# Proteins in laser-microdissected tumour-cell, fibroblast and immune-cell regions of a human gastric cancer (1 to 152 of 609)

A formalin-fixed, paraffin-embedded gastric cancer section was stained by multiplex immunohistochemistry for pan-cytokeratin (epithelial cancer cells), alpha-smooth muscle actin (cancer-associated fibroblasts) and CD45 (immune cells). Regions positive for each marker were cut out by image-guided laser capture microdissection and profiled by data-independent acquisition on a Zeno TOF instrument. All regions come from a single patient's tumour.

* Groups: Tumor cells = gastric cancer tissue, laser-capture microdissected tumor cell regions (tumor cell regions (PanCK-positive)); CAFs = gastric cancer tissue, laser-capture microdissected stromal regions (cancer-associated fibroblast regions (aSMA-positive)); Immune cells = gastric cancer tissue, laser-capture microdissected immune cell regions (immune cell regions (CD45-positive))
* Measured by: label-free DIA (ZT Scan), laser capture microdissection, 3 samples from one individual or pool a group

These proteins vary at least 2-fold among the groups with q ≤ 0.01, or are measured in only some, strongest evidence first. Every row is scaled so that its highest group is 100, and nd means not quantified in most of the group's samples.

KRT8 (Keratin, type II cytoskeletal 8): Tumor cells = 100, CAFs = 2, Immune cells = <1; MFAP4 (Microfibril-associated glycoprotein 4): Tumor cells = <1, CAFs = 100, Immune cells = 29; TAGLN (Transgelin): Tumor cells = 1, CAFs = 100, Immune cells = 3; FBN1 (Fibrillin-1): Tumor cells = 1, CAFs = 100, Immune cells = 25; CNN1 (Calponin-1): Tumor cells = 1, CAFs = 100, Immune cells = 2; H1-4 (Histone H1.4): Tumor cells = 3, CAFs = 20, Immune cells = 100; COL6A2 (Collagen alpha-2(VI) chain): Tumor cells = 2, CAFs = 100, Immune cells = 25; H1-2 (Histone H1.2): Tumor cells = 2, CAFs = 18, Immune cells = 100; EMILIN1 (EMILIN-1): Tumor cells = 3, CAFs = 100, Immune cells = 38; TPM1 (Tropomyosin alpha-1 chain): Tumor cells = 2, CAFs = 100, Immune cells = 5; COL6A1 (Collagen alpha-1(VI) chain): Tumor cells = 2, CAFs = 100, Immune cells = 24; COL6A3 (Collagen alpha-3(VI) chain): Tumor cells = 3, CAFs = 100, Immune cells = 26; VTN (Vitronectin): Tumor cells = 3, CAFs = 100, Immune cells = 88; FLNA (Filamin-A): Tumor cells = 3, CAFs = 100, Immune cells = 11; APCS (Serum amyloid P-component): Tumor cells = 3, CAFs = 100, Immune cells = 29; COL3A1 (Collagen alpha-1(III) chain): Tumor cells = 2, CAFs = 100, Immune cells = 24; ASS1 (Argininosuccinate synthase): Tumor cells = 100, CAFs = 6, Immune cells = 2; FBLN5 (Fibulin-5): Tumor cells = 2, CAFs = 100, Immune cells = 17; S100P (Protein S100-P): Tumor cells = 100, CAFs = 6, Immune cells = 2; RAC2 (Ras-related C3 botulinum toxin substrate 2): Tumor cells = 5, CAFs = 14, Immune cells = 100; CXCL13 (C-X-C motif chemokine 13): Tumor cells = <1, CAFs = 4, Immune cells = 100; EFEMP1 (EGF-containing fibulin-like extracellular matrix protein 1): Tumor cells = 2, CAFs = 100, Immune cells = 12; MFAP2 (Microfibrillar-associated protein 2): Tumor cells = <1, CAFs = 100, Immune cells = 13; KRT18 (Keratin, type I cytoskeletal 18): Tumor cells = 100, CAFs = 4, Immune cells = 3; CORO1A (Coronin-1A): Tumor cells = 5, CAFs = 14, Immune cells = 100; ANXA6 (Annexin A6): Tumor cells = 7, CAFs = 86, Immune cells = 100.
PGM5 (Phosphoglucomutase-like protein 5): Tumor cells = 4, CAFs = 100, Immune cells = 19; CALD1 (Caldesmon): Tumor cells = 5, CAFs = 100, Immune cells = 12; SOD3 (Extracellular superoxide dismutase [Cu-Zn]): Tumor cells = 5, CAFs = 100, Immune cells = 29; COL1A2 (Collagen alpha-2(I) chain): Tumor cells = 4, CAFs = 100, Immune cells = 32; PDLIM7 (PDZ and LIM domain protein 7): Tumor cells = 5, CAFs = 100, Immune cells = 6; LAMA5 (Laminin subunit alpha-5): Tumor cells = 5, CAFs = 100, Immune cells = 18; LAMA4 (Laminin subunit alpha-4): Tumor cells = 7, CAFs = 100, Immune cells = 17; COL4A1 (Collagen alpha-1(IV) chain): Tumor cells = 6, CAFs = 100, Immune cells = 15; AKR1C3 (Aldo-keto reductase family 1 member C3): Tumor cells = 100, CAFs = 15, Immune cells = 7; TGFBI (Transforming growth factor-beta-induced protein ig-h3): Tumor cells = 4, CAFs = 100, Immune cells = 17; H1-5 (Histone H1.5): Tumor cells = 6, CAFs = 20, Immune cells = 100; DES (Desmin): Tumor cells = 9, CAFs = 100, Immune cells = 4; H2BC1 (Histone H2B type 1-A): Tumor cells = 7, CAFs = 17, Immune cells = 100; COL4A2 (Collagen alpha-2(IV) chain): Tumor cells = 7, CAFs = 100, Immune cells = 17; COL1A1 (Collagen alpha-1(I) chain): Tumor cells = 4, CAFs = 100, Immune cells = 33; TPM2 (Tropomyosin beta chain): Tumor cells = 7, CAFs = 100, Immune cells = 9; HSPG2 (Basement membrane-specific heparan sulfate proteoglycan core protein): Tumor cells = 7, CAFs = 100, Immune cells = 24; CSRP1 (Cysteine and glycine-rich protein 1): Tumor cells = 6, CAFs = 100, Immune cells = 11; PALLD (Palladin): Tumor cells = 6, CAFs = 100, Immune cells = 13; CLU (Clusterin): Tumor cells = 5, CAFs = 100, Immune cells = 66; KRT19 (Keratin, type I cytoskeletal 19): Tumor cells = 100, CAFs = 8, Immune cells = 5; H2AC4/H2AC25/H2AC6 (Histone H2A type 1-B/E): Tumor cells = 9, CAFs = 24, Immune cells = 100; GIMAP4 (GTPase IMAP family member 4): Tumor cells = 8, CAFs = 28, Immune cells = 100; LGALS4 (Galectin-4): Tumor cells = 100, CAFs = 14, Immune cells = 6; TST (Thiosulfate sulfurtransferase): Tumor cells = 100, CAFs = 14, Immune cells = 6; ARHGDIB (Rho GDP-dissociation inhibitor 2): Tumor cells = 7, CAFs = 18, Immune cells = 100.
PDLIM4 (PDZ and LIM domain protein 4): Tumor cells = 9, CAFs = 100, Immune cells = 13; ANXA4 (Annexin A4): Tumor cells = 100, CAFs = 16, Immune cells = 9; DPYSL3 (Dihydropyrimidinase-related protein 3): Tumor cells = 7, CAFs = 100, Immune cells = 26; COL18A1 (Collagen alpha-1(XVIII) chain): Tumor cells = 9, CAFs = 100, Immune cells = 18; PRELP (Prolargin): Tumor cells = 8, CAFs = 100, Immune cells = 41; GOLM1 (Golgi membrane protein 1): Tumor cells = 100, CAFs = nd, Immune cells = 7; LCP1 (Plastin-2): Tumor cells = 11, CAFs = 22, Immune cells = 100; SMTN (Smoothelin): Tumor cells = nd, CAFs = 100, Immune cells = 3; MYH11 (Myosin-11): Tumor cells = 8, CAFs = 100, Immune cells = 10; KRT7 (Keratin, type II cytoskeletal 7): Tumor cells = 100, CAFs = 10, Immune cells = 7; NID1 (Nidogen-1): Tumor cells = 10, CAFs = 100, Immune cells = 23; ITGA1 (Integrin alpha-1): Tumor cells = nd, CAFs = 100, Immune cells = 8; H4C1 (Histone H4): Tumor cells = 11, CAFs = 27, Immune cells = 100; LUM (Lumican): Tumor cells = 7, CAFs = 100, Immune cells = 28; H2BC12/H2BC5/H2BC4/… (Histone H2B type 1-K): Tumor cells = 12, CAFs = 30, Immune cells = 100; LPP (Lipoma-preferred partner): Tumor cells = 8, CAFs = 100, Immune cells = 9; VCL (Vinculin): Tumor cells = 11, CAFs = 100, Immune cells = 11; H2AC21 (Histone H2A type 2-B): Tumor cells = 9, CAFs = 35, Immune cells = 100; COL14A1 (Collagen alpha-1(XIV) chain): Tumor cells = 7, CAFs = 100, Immune cells = 28; HBA1 (Hemoglobin subunit alpha): Tumor cells = 4, CAFs = 42, Immune cells = 100; FBLN1 (Fibulin-1): Tumor cells = 10, CAFs = 100, Immune cells = 12; PARVA (Alpha-parvin): Tumor cells = 11, CAFs = 100, Immune cells = 15; ADH5 (Alcohol dehydrogenase class-3): Tumor cells = 11, CAFs = 100, Immune cells = 43; TMEM63A (Mechanosensitive cation channel TMEM63A): Tumor cells = 100, CAFs = 8, Immune cells = 11; H2AZ1/H2AZ2 (Histone H2A.Z): Tumor cells = 14, CAFs = 37, Immune cells = 100; S100A6 (Protein S100-A6): Tumor cells = 100, CAFs = 56, Immune cells = 14.
AMBP (Protein AMBP): Tumor cells = 6, CAFs = 100, Immune cells = 29; PLA2G2A (Phospholipase A2, membrane associated): Tumor cells = 2, CAFs = 100, Immune cells = 20; LLGL2 (LLGL scribble cell polarity complex component 2): Tumor cells = 8, CAFs = 100, Immune cells = 12; MYADM (Myeloid-associated differentiation marker): Tumor cells = 10, CAFs = 100, Immune cells = 34; RCC1 (Regulator of chromosome condensation): Tumor cells = 100, CAFs = 16, Immune cells = 30; LAMC1 (Laminin subunit gamma-1): Tumor cells = 8, CAFs = 100, Immune cells = 18; ACTA2 (Actin, aortic smooth muscle): Tumor cells = 12, CAFs = 100, Immune cells = 22; H3C1 (Histone H3.1): Tumor cells = 14, CAFs = 34, Immune cells = 100; FLNC (Filamin-C): Tumor cells = 17, CAFs = 100, Immune cells = 12; H2BC20P/H2BC19P (Putative histone H2B type 2-C): Tumor cells = 9, CAFs = 27, Immune cells = 100; HBB (Hemoglobin subunit beta): Tumor cells = 5, CAFs = 52, Immune cells = 100; H3-7 (Histone H3-7): Tumor cells = 11, CAFs = 33, Immune cells = 100; ILK (Scaffold protein ILK): Tumor cells = 12, CAFs = 100, Immune cells = 20; TMPO (Lamina-associated polypeptide 2, isoforms beta/gamma): Tumor cells = 15, CAFs = 36, Immune cells = 100; SCCPDH (Saccharopine dehydrogenase-like oxidoreductase): Tumor cells = 100, CAFs = 11, Immune cells = 13; ATP6V0A1 (V-type proton ATPase 116 kDa subunit a 1): Tumor cells = 100, CAFs = 20, Immune cells = 11; AOC3 (Amine oxidase [copper-containing] 3): Tumor cells = 6, CAFs = 100, Immune cells = 13; ACTG1 (Actin, cytoplasmic 2): Tumor cells = 13, CAFs = 100, Immune cells = 57; MYL6 (Myosin light polypeptide 6): Tumor cells = 12, CAFs = 100, Immune cells = 24; DSTN (Destrin): Tumor cells = 28, CAFs = 100, Immune cells = 16; EHD2 (EH domain-containing protein 2): Tumor cells = 19, CAFs = 100, Immune cells = 9; FN1 (Fibronectin): Tumor cells = 15, CAFs = 100, Immune cells = 18; LGALS1 (Galectin-1): Tumor cells = 15, CAFs = 100, Immune cells = 28; SLC25A1 (Tricarboxylate transport protein, mitochondrial): Tumor cells = 100, CAFs = 19, Immune cells = 17; GPX3 (Glutathione peroxidase 3): Tumor cells = 13, CAFs = 100, Immune cells = 31; CSK (Tyrosine-protein kinase CSK): Tumor cells = 15, CAFs = 24, Immune cells = 100.
SERPINB9 (Serpin B9): Tumor cells = 14, CAFs = 24, Immune cells = 100; TPSB2/TPSAB1 (Tryptase beta-2): Tumor cells = 13, CAFs = 100, Immune cells = 39; C9 (Complement component C9): Tumor cells = 15, CAFs = 100, Immune cells = 49; IGHG3 (Immunoglobulin heavy constant gamma 3): Tumor cells = 15, CAFs = 100, Immune cells = 25; ACAA1 (3-ketoacyl-CoA thiolase, peroxisomal): Tumor cells = 100, CAFs = 15, Immune cells = 20; ITGB1 (Integrin beta-1): Tumor cells = 27, CAFs = 100, Immune cells = 16; GMFG (Glia maturation factor gamma): Tumor cells = 18, CAFs = 21, Immune cells = 100; POTEKP (Putative beta-actin-like protein 3): Tumor cells = 14, CAFs = 83, Immune cells = 100; ACTN1 (Alpha-actinin-1): Tumor cells = 19, CAFs = 100, Immune cells = 18; LTBP4 (Latent-transforming growth factor beta-binding protein 4): Tumor cells = 9, CAFs = 100, Immune cells = 22; PFN1 (Profilin-1): Tumor cells = 19, CAFs = 46, Immune cells = 100; PDLIM3 (PDZ and LIM domain protein 3): Tumor cells = nd, CAFs = 100, Immune cells = 9; ECH1 (Delta(3,5)-Delta(2,4)-dienoyl-CoA isomerase, mitochondrial): Tumor cells = 14, CAFs = 59, Immune cells = 100; ALDH1A1 (Aldehyde dehydrogenase 1A1): Tumor cells = 100, CAFs = 29, Immune cells = 15; COTL1 (Coactosin-like protein): Tumor cells = 19, CAFs = 27, Immune cells = 100; MYL9 (Myosin regulatory light polypeptide 9): Tumor cells = 5, CAFs = 100, Immune cells = 8; ACTBL2 (Beta-actin-like protein 2): Tumor cells = 17, CAFs = 100, Immune cells = 92; TLN1 (Talin-1): Tumor cells = 20, CAFs = 100, Immune cells = 34; FERMT2 (Fermitin family homolog 2): Tumor cells = nd, CAFs = 100, Immune cells = 15; LTBP2 (Latent-transforming growth factor beta-binding protein 2): Tumor cells = 5, CAFs = 100, Immune cells = 48; RDH10 (Retinol dehydrogenase 10): Tumor cells = 100, CAFs = 12, Immune cells = nd; COL8A1 (Collagen alpha-1(VIII) chain): Tumor cells = nd, CAFs = 100, Immune cells = 12; NARS2 (Asparaginyl-tRNA synthetase): Tumor cells = 100, CAFs = nd, Immune cells = 15; LMNB1 (Lamin-B1): Tumor cells = 16, CAFs = 26, Immune cells = 100; TGM2 (Protein-glutamine gamma-glutamyltransferase 2): Tumor cells = 94, CAFs = 100, Immune cells = 18; FBLN2 (Fibulin-2): Tumor cells = 11, CAFs = 100, Immune cells = 24.
VAT1 (Synaptic vesicle membrane protein VAT-1 homolog): Tumor cells = 100, CAFs = 43, Immune cells = 18; CAVIN1 (Caveolae-associated protein 1): Tumor cells = 12, CAFs = 100, Immune cells = 14; DPYSL2 (Dihydropyrimidinase-related protein 2): Tumor cells = 21, CAFs = 100, Immune cells = 42; KANK2 (KN motif and ankyrin repeat domain-containing protein 2): Tumor cells = nd, CAFs = 100, Immune cells = 10; ALDH1B1 (Aldehyde dehydrogenase X, mitochondrial): Tumor cells = 33, CAFs = 100, Immune cells = 19; NAPRT (Nicotinate phosphoribosyltransferase): Tumor cells = 100, CAFs = 42, Immune cells = 20; PTPN6 (Tyrosine-protein phosphatase non-receptor type 6): Tumor cells = 21, CAFs = 20, Immune cells = 100; RSU1 (Ras suppressor protein 1): Tumor cells = 12, CAFs = 100, Immune cells = 20; EZR (Ezrin): Tumor cells = 86, CAFs = 24, Immune cells = 100; HSPD1 (60 kDa heat shock protein, mitochondrial): Tumor cells = 100, CAFs = 21, Immune cells = 48; PTPRC (Receptor-type tyrosine-protein phosphatase C): Tumor cells = 10, CAFs = 36, Immune cells = 100; THEM6 (Protein THEM6): Tumor cells = 100, CAFs = 11, Immune cells = 12; NID2 (Nidogen-2): Tumor cells = 23, CAFs = 100, Immune cells = 17; TNS1 (Tensin-1): Tumor cells = nd, CAFs = 100, Immune cells = 14; RRAS (Ras-related protein R-Ras): Tumor cells = 20, CAFs = 100, Immune cells = 29; A2M (Alpha-2-macroglobulin): Tumor cells = 19, CAFs = 100, Immune cells = 32; ALDH2 (Aldehyde dehydrogenase, mitochondrial): Tumor cells = 100, CAFs = 36, Immune cells = 21; MYLK (Myosin light chain kinase, smooth muscle): Tumor cells = 31, CAFs = 100, Immune cells = 12; GFPT1 (Glutamine--fructose-6-phosphate aminotransferase [isomerizing] 1): Tumor cells = 100, CAFs = 32, Immune cells = 18; PLEC (Plectin): Tumor cells = 100, CAFs = 61, Immune cells = 23; TIMP3 (Metalloproteinase inhibitor 3): Tumor cells = nd, CAFs = 100, Immune cells = 13; HDHD3 (Haloacid dehalogenase-like hydrolase domain-containing protein 3): Tumor cells = 100, CAFs = 15, Immune cells = 14.

The tumour-cell regions carry the epithelial keratins KRT8 and KRT18 together with ASS1 and S100P, while the fibroblast regions are rich in matrix proteins (type I, III and VI collagens, fibrillin-1, MFAP4, EMILIN-1) and contractile proteins such as transgelin, calponin-1 and caldesmon. Immune regions have the highest levels of the leukocyte proteins RAC2 and coronin-1A, the B-cell-attracting chemokine CXCL13, and linker histones. Because alpha-smooth muscle actin also marks smooth muscle and pericytes, the fibroblast regions may include some gastric wall muscle, and serum-derived proteins such as vitronectin and serum amyloid P also peak in this stroma; each region is enriched in, not purely composed of, its target cell type. The three replicates of each region are repeat dissections from the same tumour, not samples from separate patients.